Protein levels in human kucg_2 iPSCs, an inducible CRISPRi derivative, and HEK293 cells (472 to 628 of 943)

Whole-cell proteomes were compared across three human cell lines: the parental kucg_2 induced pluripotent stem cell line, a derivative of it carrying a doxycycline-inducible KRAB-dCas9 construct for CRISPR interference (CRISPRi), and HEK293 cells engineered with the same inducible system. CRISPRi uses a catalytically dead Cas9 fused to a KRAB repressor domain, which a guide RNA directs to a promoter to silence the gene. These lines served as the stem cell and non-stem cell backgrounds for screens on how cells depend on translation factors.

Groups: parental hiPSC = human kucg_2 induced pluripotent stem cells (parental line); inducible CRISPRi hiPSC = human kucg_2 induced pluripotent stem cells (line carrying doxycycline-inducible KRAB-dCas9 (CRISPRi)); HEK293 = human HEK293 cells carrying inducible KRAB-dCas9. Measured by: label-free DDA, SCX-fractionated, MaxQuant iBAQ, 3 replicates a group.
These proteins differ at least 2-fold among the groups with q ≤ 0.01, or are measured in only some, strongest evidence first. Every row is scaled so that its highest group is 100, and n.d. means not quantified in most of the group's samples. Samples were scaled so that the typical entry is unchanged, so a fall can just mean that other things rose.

- SLC3A2, Amino acid transporter heavy chain SLC3A2  parental hiPSC = 100, inducible CRISPRi hiPSC = 73, HEK293 = 27
- OGDH, 2-oxoglutarate dehydrogenase complex component E1  parental hiPSC = 66, inducible CRISPRi hiPSC = 100, HEK293 = 23
- RAB13, Ras-related protein Rab-13  parental hiPSC = 100, inducible CRISPRi hiPSC = 85, HEK293 = 11
- TKT, Transketolase  parental hiPSC = 100, inducible CRISPRi hiPSC = 97, HEK293 = 33
- PBDC1, Protein PBDC1  parental hiPSC = 72, inducible CRISPRi hiPSC = 100, HEK293 = 24
- CERS1, Ceramide synthase 1  parental hiPSC = 77, inducible CRISPRi hiPSC = 12, HEK293 = 100
- PYM1, Partner of Y14 and mago  parental hiPSC = 100, inducible CRISPRi hiPSC = 94, HEK293 = 21
- ARFGEF3, Brefeldin A-inhibited guanine nucleotide-exchange protein 3  parental hiPSC = 100, inducible CRISPRi hiPSC = 50, HEK293 = 11
- ERP29, Endoplasmic reticulum resident protein 29  parental hiPSC = 100, inducible CRISPRi hiPSC = 87, HEK293 = 24
- ZNG1A/ZNG1C/ZNG1E, Zinc-regulated GTPase metalloprotein activator 1A  parental hiPSC = 48, inducible CRISPRi hiPSC = 100, HEK293 = 14
- MTA3, Metastasis-associated protein MTA3  parental hiPSC = 100, inducible CRISPRi hiPSC = 77, HEK293 = 20
- ETHE1, Persulfide dioxygenase ETHE1, mitochondrial  parental hiPSC = 100, inducible CRISPRi hiPSC = 82, HEK293 = 18
- H2AC21, Histone H2A type 2-B  parental hiPSC = 100, inducible CRISPRi hiPSC = 42, HEK293 = 11
- ACTN1, Alpha-actinin-1  parental hiPSC = 100, inducible CRISPRi hiPSC = 75, HEK293 = 26
- ZNF649, Zinc finger protein 649  parental hiPSC = 100, inducible CRISPRi hiPSC = 14, HEK293 = 11
- CAMK1, Calcium/calmodulin-dependent protein kinase type 1  parental hiPSC = 28, inducible CRISPRi hiPSC = 14, HEK293 = 100
- GSTK1, Glutathione S-transferase kappa 1  parental hiPSC = 34, inducible CRISPRi hiPSC = 16, HEK293 = 100
- FAM3C, Protein FAM3C  parental hiPSC = 70, inducible CRISPRi hiPSC = 100, HEK293 = 24
- NDUFAF4, NADH dehydrogenase [ubiquinone] 1 alpha subcomplex assembly factor 4  parental hiPSC = 19, inducible CRISPRi hiPSC = 25, HEK293 = 100
- COL4A1, Collagen alpha-1(IV) chain  parental hiPSC = 15, inducible CRISPRi hiPSC = 18, HEK293 = 100
- PRDM14, PR domain zinc finger protein 14  parental hiPSC = 54, inducible CRISPRi hiPSC = 100, HEK293 = 12
- UBE2G2, Ubiquitin-conjugating enzyme E2 G2  parental hiPSC = 25, inducible CRISPRi hiPSC = 31, HEK293 = 100
- PYCR1, Pyrroline-5-carboxylate reductase 1, mitochondrial  parental hiPSC = 86, inducible CRISPRi hiPSC = 100, HEK293 = 25
- FHIP1A, FHF complex subunit HOOK-interacting protein 1A  parental hiPSC = 81, inducible CRISPRi hiPSC = 100, HEK293 = 12
- ZNF598, E3 ubiquitin-protein ligase ZNF598  parental hiPSC = 22, inducible CRISPRi hiPSC = 25, HEK293 = 100
- BROX, BRO1 domain-containing protein BROX  parental hiPSC = 20, inducible CRISPRi hiPSC = 41, HEK293 = 100
- CTSD, Cathepsin D  parental hiPSC = 100, inducible CRISPRi hiPSC = 87, HEK293 = 29
- PBK, Lymphokine-activated killer T-cell-originated protein kinase  parental hiPSC = 16, inducible CRISPRi hiPSC = 23, HEK293 = 100
- SEC24D, Protein transport protein Sec24D  parental hiPSC = 100, inducible CRISPRi hiPSC = 68, HEK293 = 16
- FLVCR1, Choline/ethanolamine transporter FLVCR1  parental hiPSC = 58, inducible CRISPRi hiPSC = 100, HEK293 = 18
- RTL8C/RTL8B, Retrotransposon Gag-like protein 8C  parental hiPSC = 17, inducible CRISPRi hiPSC = 31, HEK293 = 100
- GSDMD, Gasdermin-D  parental hiPSC = 100, inducible CRISPRi hiPSC = 12, HEK293 = n.d.
- ACSL4, Long-chain-fatty-acid--CoA ligase 4  parental hiPSC = 79, inducible CRISPRi hiPSC = 100, HEK293 = 22
- MID1IP1, Mid1-interacting protein 1  parental hiPSC = 100, inducible CRISPRi hiPSC = 85, HEK293 = 19
- ZNF281, Zinc finger protein 281  parental hiPSC = 100, inducible CRISPRi hiPSC = 57, HEK293 = 19
- HEMK2, Methyltransferase HEMK2  parental hiPSC = 23, inducible CRISPRi hiPSC = 12, HEK293 = 100
- MED8, Mediator of RNA polymerase II transcription subunit 8  parental hiPSC = 14, inducible CRISPRi hiPSC = 33, HEK293 = 100
- TRDMT1, tRNA (cytosine(38)-C(5))-methyltransferase  parental hiPSC = 100, inducible CRISPRi hiPSC = 71, HEK293 = 16
- NACC1, Nucleus accumbens-associated protein 1  parental hiPSC = 97, inducible CRISPRi hiPSC = 100, HEK293 = 24
- CTSZ, Cathepsin Z  parental hiPSC = 100, inducible CRISPRi hiPSC = 56, HEK293 = 18
- LSM5, U6 snRNA-associated Sm-like protein LSm5  parental hiPSC = 83, inducible CRISPRi hiPSC = 100, HEK293 = 17
- ARSL, Arylsulfatase L  parental hiPSC = 13, inducible CRISPRi hiPSC = 100, HEK293 = n.d.
- ATP2B4, Plasma membrane calcium-transporting ATPase 4  parental hiPSC = 22, inducible CRISPRi hiPSC = 46, HEK293 = 100
- H3-3A/H3-5, Histone H3.3  parental hiPSC = 100, inducible CRISPRi hiPSC = 51, HEK293 = 18
- GATAD2B, Transcriptional repressor p66-beta  parental hiPSC = 41, inducible CRISPRi hiPSC = 16, HEK293 = 100
- HSD17B4, Peroxisomal multifunctional enzyme type 2  parental hiPSC = 85, inducible CRISPRi hiPSC = 100, HEK293 = 31
- ARSK, Arylsulfatase K  parental hiPSC = 78, inducible CRISPRi hiPSC = 100, HEK293 = 13
- PSAT1, Phosphoserine aminotransferase  parental hiPSC = 100, inducible CRISPRi hiPSC = 99, HEK293 = 29
- SPR, Sepiapterin reductase  parental hiPSC = 19, inducible CRISPRi hiPSC = 19, HEK293 = 100
- SESTD1, SEC14 domain and spectrin repeat-containing protein 1  parental hiPSC = 100, inducible CRISPRi hiPSC = 83, HEK293 = 14
- BARGIN, Bargin  parental hiPSC = 95, inducible CRISPRi hiPSC = 100, HEK293 = 18
- CTPS2, CTP synthase 2  parental hiPSC = 100, inducible CRISPRi hiPSC = 83, HEK293 = 21
- RFK, Riboflavin kinase  parental hiPSC = 17, inducible CRISPRi hiPSC = 22, HEK293 = 100
- PLEKHA5, Pleckstrin homology domain-containing family A member 5  parental hiPSC = 100, inducible CRISPRi hiPSC = 92, HEK293 = 19
- PDCD5, Programmed cell death protein 5  parental hiPSC = 19, inducible CRISPRi hiPSC = 24, HEK293 = 100
- NXN, Nucleoredoxin  parental hiPSC = 100, inducible CRISPRi hiPSC = 92, HEK293 = 26
- SPRYD7, SPRY domain-containing protein 7  parental hiPSC = 16, inducible CRISPRi hiPSC = 18, HEK293 = 100
- COL6A1, Collagen alpha-1(VI) chain  parental hiPSC = 32, inducible CRISPRi hiPSC = 100, HEK293 = 14
- ZFP91, E3 ubiquitin-protein ligase ZFP91  parental hiPSC = 19, inducible CRISPRi hiPSC = 14, HEK293 = 100
- LNPEP, Leucyl-cystinyl aminopeptidase  parental hiPSC = 14, inducible CRISPRi hiPSC = 22, HEK293 = 100
- SLC25A1, Tricarboxylate transport protein, mitochondrial  parental hiPSC = 85, inducible CRISPRi hiPSC = 100, HEK293 = 24
- MPC2, Mitochondrial pyruvate carrier 2  parental hiPSC = 16, inducible CRISPRi hiPSC = 42, HEK293 = 100
- ISYNA1, Inositol-3-phosphate synthase 1  parental hiPSC = 100, inducible CRISPRi hiPSC = 88, HEK293 = 29
- QPRT, Nicotinate-nucleotide pyrophosphorylase [carboxylating]  parental hiPSC = 75, inducible CRISPRi hiPSC = 100, HEK293 = 18
- TBC1D23, TBC1 domain family member 23  parental hiPSC = 18, inducible CRISPRi hiPSC = 100, HEK293 = 75
- PTK7, Inactive tyrosine-protein kinase 7  parental hiPSC = 86, inducible CRISPRi hiPSC = 100, HEK293 = 24
- HAGH, Hydroxyacylglutathione hydrolase, mitochondrial  parental hiPSC = 17, inducible CRISPRi hiPSC = 29, HEK293 = 100
- C1orf50, Uncharacterized protein C1orf50  parental hiPSC = 15, inducible CRISPRi hiPSC = 18, HEK293 = 100
- CYB5R1, NADH-cytochrome b5 reductase 1  parental hiPSC = 25, inducible CRISPRi hiPSC = 27, HEK293 = 100
- LSS, Lanosterol synthase  parental hiPSC = 40, inducible CRISPRi hiPSC = 100, HEK293 = 21
- PRKCA, Protein kinase C alpha type  parental hiPSC = 17, inducible CRISPRi hiPSC = 100, HEK293 = 91
- SLC5A6, Sodium-dependent multivitamin transporter  parental hiPSC = 100, inducible CRISPRi hiPSC = 84, HEK293 = 16
- GGH, Gamma-glutamyl hydrolase  parental hiPSC = 36, inducible CRISPRi hiPSC = 25, HEK293 = 100
- PGD, 6-phosphogluconate dehydrogenase, decarboxylating  parental hiPSC = 100, inducible CRISPRi hiPSC = 100, HEK293 = 33
- CASP3, Caspase-3  parental hiPSC = 93, inducible CRISPRi hiPSC = 100, HEK293 = 27
- CASTOR2, Cytosolic arginine sensor for mTORC1 subunit 2  parental hiPSC = 100, inducible CRISPRi hiPSC = 100, HEK293 = 16
- NNT, NAD(P) transhydrogenase, mitochondrial  parental hiPSC = 20, inducible CRISPRi hiPSC = 61, HEK293 = 100
- NENF, Neudesin  parental hiPSC = 21, inducible CRISPRi hiPSC = 29, HEK293 = 100
- HSPA1B/HSPA1A, Heat shock 70 kDa protein 1B  parental hiPSC = 25, inducible CRISPRi hiPSC = 23, HEK293 = 100
- VAT1, Synaptic vesicle membrane protein VAT-1 homolog  parental hiPSC = 100, inducible CRISPRi hiPSC = 73, HEK293 = 29
- STAU2, Double-stranded RNA-binding protein Staufen homolog 2  parental hiPSC = 100, inducible CRISPRi hiPSC = 99, HEK293 = 24
- POLRMT, DNA-directed RNA polymerase, mitochondrial  parental hiPSC = 19, inducible CRISPRi hiPSC = 31, HEK293 = 100
- ETFB, Electron transfer flavoprotein subunit beta  parental hiPSC = 32, inducible CRISPRi hiPSC = 33, HEK293 = 100
- SQSTM1, Sequestosome-1  parental hiPSC = 100, inducible CRISPRi hiPSC = 63, HEK293 = 20
- ALDOC, Fructose-bisphosphate aldolase C  parental hiPSC = 88, inducible CRISPRi hiPSC = 100, HEK293 = 26
- ERI3, ERI1 exoribonuclease 3  parental hiPSC = 29, inducible CRISPRi hiPSC = 24, HEK293 = 100
- ADD1, Alpha-adducin  parental hiPSC = 67, inducible CRISPRi hiPSC = 100, HEK293 = 26
- KIAA0319L, Dyslexia-associated protein KIAA0319-like protein  parental hiPSC = 100, inducible CRISPRi hiPSC = 14, HEK293 = 14
- KATNB1, Katanin p80 WD40 repeat-containing subunit B1  parental hiPSC = 19, inducible CRISPRi hiPSC = 28, HEK293 = 100
- PSIP1, PC4 and SFRS1-interacting protein  parental hiPSC = 93, inducible CRISPRi hiPSC = 100, HEK293 = 29
- RNPEP, Aminopeptidase B  parental hiPSC = 27, inducible CRISPRi hiPSC = 40, HEK293 = 100
- HK1, Hexokinase-1  parental hiPSC = 100, inducible CRISPRi hiPSC = 59, HEK293 = 27
- DAGLB, Diacylglycerol lipase-beta  parental hiPSC = 90, inducible CRISPRi hiPSC = 100, HEK293 = 15
- TRIM24, Transcription intermediary factor 1-alpha  parental hiPSC = 100, inducible CRISPRi hiPSC = 91, HEK293 = 21
- DAG1, Dystroglycan 1  parental hiPSC = 100, inducible CRISPRi hiPSC = 99, HEK293 = 17
- SURF1, Surfeit locus protein 1  parental hiPSC = 83, inducible CRISPRi hiPSC = 100, HEK293 = 16
- HDDC2, 5'-deoxynucleotidase HDDC2  parental hiPSC = 27, inducible CRISPRi hiPSC = 16, HEK293 = 100
- TERF1, Telomeric repeat-binding factor 1  parental hiPSC = 100, inducible CRISPRi hiPSC = 95, HEK293 = 17
- GAPVD1, GTPase-activating protein and VPS9 domain-containing protein 1  parental hiPSC = 30, inducible CRISPRi hiPSC = 24, HEK293 = 100
- CORO2A, Coronin-2A  parental hiPSC = 95, inducible CRISPRi hiPSC = 100, HEK293 = 15
- AASDHPPT, L-aminoadipate-semialdehyde dehydrogenase-phosphopantetheinyl transferase  parental hiPSC = 24, inducible CRISPRi hiPSC = 27, HEK293 = 100
- ITM2B, Integral membrane protein 2B  parental hiPSC = 96, inducible CRISPRi hiPSC = 100, HEK293 = 17
- PDXP, Chronophin  parental hiPSC = 31, inducible CRISPRi hiPSC = 22, HEK293 = 100
- JARID2, Protein Jumonji  parental hiPSC = 100, inducible CRISPRi hiPSC = 82, HEK293 = 16
- FOXK1, Forkhead box protein K1  parental hiPSC = 21, inducible CRISPRi hiPSC = 33, HEK293 = 100
- GPHN, Gephyrin  parental hiPSC = 24, inducible CRISPRi hiPSC = 23, HEK293 = 100
- CYCS, Cytochrome c  parental hiPSC = 80, inducible CRISPRi hiPSC = 100, HEK293 = 30
- ATAD2, ATPase family AAA domain-containing protein 2  parental hiPSC = 19, inducible CRISPRi hiPSC = 19, HEK293 = 100
- NKRF, NF-kappa-B-repressing factor  parental hiPSC = 24, inducible CRISPRi hiPSC = 37, HEK293 = 100
- CLPB, Mitochondrial disaggregase  parental hiPSC = 23, inducible CRISPRi hiPSC = 31, HEK293 = 100
- CSRP2, Cysteine and glycine-rich protein 2  parental hiPSC = 100, inducible CRISPRi hiPSC = 69, HEK293 = 28
- CLPP, ATP-dependent Clp protease proteolytic subunit, mitochondrial  parental hiPSC = 24, inducible CRISPRi hiPSC = 27, HEK293 = 100
- PHGDH, D-3-phosphoglycerate dehydrogenase  parental hiPSC = 100, inducible CRISPRi hiPSC = 85, HEK293 = 36
- AGK, Acylglycerol kinase, mitochondrial  parental hiPSC = 26, inducible CRISPRi hiPSC = 42, HEK293 = 100
- SNX9, Sorting nexin-9  parental hiPSC = 24, inducible CRISPRi hiPSC = 44, HEK293 = 100
- ADH5, Alcohol dehydrogenase class-3  parental hiPSC = 100, inducible CRISPRi hiPSC = 73, HEK293 = 24
- NLN, Neurolysin, mitochondrial  parental hiPSC = 100, inducible CRISPRi hiPSC = 86, HEK293 = 26
- REEP3, Receptor expression-enhancing protein 3  parental hiPSC = 20, inducible CRISPRi hiPSC = 16, HEK293 = 100
- AK4, Adenylate kinase 4, mitochondrial  parental hiPSC = 52, inducible CRISPRi hiPSC = 100, HEK293 = 29
- WFS1, Wolframin  parental hiPSC = 100, inducible CRISPRi hiPSC = 93, HEK293 = 19
- STAT2, Signal transducer and activator of transcription 2  parental hiPSC = 100, inducible CRISPRi hiPSC = 65, HEK293 = 17
- TFDP1, Transcription factor Dp-1  parental hiPSC = 52, inducible CRISPRi hiPSC = 17, HEK293 = 100
- PDIA6, Protein disulfide-isomerase A6  parental hiPSC = 100, inducible CRISPRi hiPSC = 75, HEK293 = 32
- HEATR3, HEAT repeat-containing protein 3  parental hiPSC = 27, inducible CRISPRi hiPSC = 24, HEK293 = 100
- NSFL1C, NSFL1 cofactor p47  parental hiPSC = 100, inducible CRISPRi hiPSC = 83, HEK293 = 30
- ACYP1, Acylphosphatase-1  parental hiPSC = 24, inducible CRISPRi hiPSC = 28, HEK293 = 100
- APEH, Acylamino-acid-releasing enzyme  parental hiPSC = 100, inducible CRISPRi hiPSC = 96, HEK293 = 31
- POGLUT3, Protein O-glucosyltransferase 3  parental hiPSC = 16, inducible CRISPRi hiPSC = 44, HEK293 = 100
- BAZ1A, Bromodomain adjacent to zinc finger domain protein 1A  parental hiPSC = 22, inducible CRISPRi hiPSC = 35, HEK293 = 100
- ACSL3, Fatty acid CoA ligase Acsl3  parental hiPSC = 79, inducible CRISPRi hiPSC = 100, HEK293 = 32
- LAMC1, Laminin subunit gamma-1  parental hiPSC = 60, inducible CRISPRi hiPSC = 100, HEK293 = 22
- HSD17B7, 3-keto-steroid reductase/17-beta-hydroxysteroid dehydrogenase 7  parental hiPSC = 100, inducible CRISPRi hiPSC = 85, HEK293 = 19
- AK2, Adenylate kinase 2, mitochondrial  parental hiPSC = 33, inducible CRISPRi hiPSC = 34, HEK293 = 100
- NUDCD1, NudC domain-containing protein 1  parental hiPSC = 86, inducible CRISPRi hiPSC = 100, HEK293 = 26
- LRPAP1, Alpha-2-macroglobulin receptor-associated protein  parental hiPSC = 100, inducible CRISPRi hiPSC = 69, HEK293 = 25
- HSPA5, Endoplasmic reticulum chaperone BiP  parental hiPSC = 100, inducible CRISPRi hiPSC = 91, HEK293 = 32
- CTTNBP2NL, CTTNBP2 N-terminal-like protein  parental hiPSC = 100, inducible CRISPRi hiPSC = 76, HEK293 = 22
- TUBB6, Tubulin beta-6 chain  parental hiPSC = 100, inducible CRISPRi hiPSC = 67, HEK293 = 17
- DCAF1, DDB1- and CUL4-associated factor 1  parental hiPSC = 23, inducible CRISPRi hiPSC = 33, HEK293 = 100
- DSP, Desmoplakin  parental hiPSC = 31, inducible CRISPRi hiPSC = 77, HEK293 = 100
- FAF1, FAS-associated factor 1  parental hiPSC = 29, inducible CRISPRi hiPSC = 25, HEK293 = 100
- MIS18A, Protein Mis18-alpha  parental hiPSC = 100, inducible CRISPRi hiPSC = 50, HEK293 = 18
- SDHA, Succinate dehydrogenase [ubiquinone] flavoprotein subunit, mitochondrial  parental hiPSC = 29, inducible CRISPRi hiPSC = 39, HEK293 = 100
- PSPH, Phosphoserine phosphatase  parental hiPSC = 100, inducible CRISPRi hiPSC = 78, HEK293 = 28
- VPS37A, Vacuolar protein sorting-associated protein 37A  parental hiPSC = 90, inducible CRISPRi hiPSC = 100, HEK293 = 19
- S100A4, Protein S100-A4  parental hiPSC = 100, inducible CRISPRi hiPSC = 27, HEK293 = n.d.
- PPP1R12A, Protein phosphatase 1 regulatory subunit 12A  parental hiPSC = 100, inducible CRISPRi hiPSC = 100, HEK293 = 30
- SEPTIN10, Septin-10  parental hiPSC = 100, inducible CRISPRi hiPSC = 41, HEK293 = 25
- ERO1A, ERO1-like protein alpha  parental hiPSC = 31, inducible CRISPRi hiPSC = 29, HEK293 = 100
- TARS2, Threonine--tRNA ligase, mitochondrial  parental hiPSC = 38, inducible CRISPRi hiPSC = 28, HEK293 = 100
- NDUFS2, NADH dehydrogenase [ubiquinone] iron-sulfur protein 2, mitochondrial  parental hiPSC = 37, inducible CRISPRi hiPSC = 27, HEK293 = 100
- HMGB3, High mobility group protein B3  parental hiPSC = 60, inducible CRISPRi hiPSC = 100, HEK293 = 34
- ARID3A, AT-rich interactive domain-containing protein 3A  parental hiPSC = 71, inducible CRISPRi hiPSC = 100, HEK293 = 18
- MDC1, Mediator of DNA damage checkpoint protein 1  parental hiPSC = 33, inducible CRISPRi hiPSC = 27, HEK293 = 100
- KTI12, Protein KTI12 homolog  parental hiPSC = 23, inducible CRISPRi hiPSC = 29, HEK293 = 100
- PDIA3, Protein disulfide-isomerase A3  parental hiPSC = 100, inducible CRISPRi hiPSC = 98, HEK293 = 36
- MBOAT7, Membrane-bound acylglycerophosphatidylinositol O-acyltransferase MBOAT7  parental hiPSC = 100, inducible CRISPRi hiPSC = 79, HEK293 = 22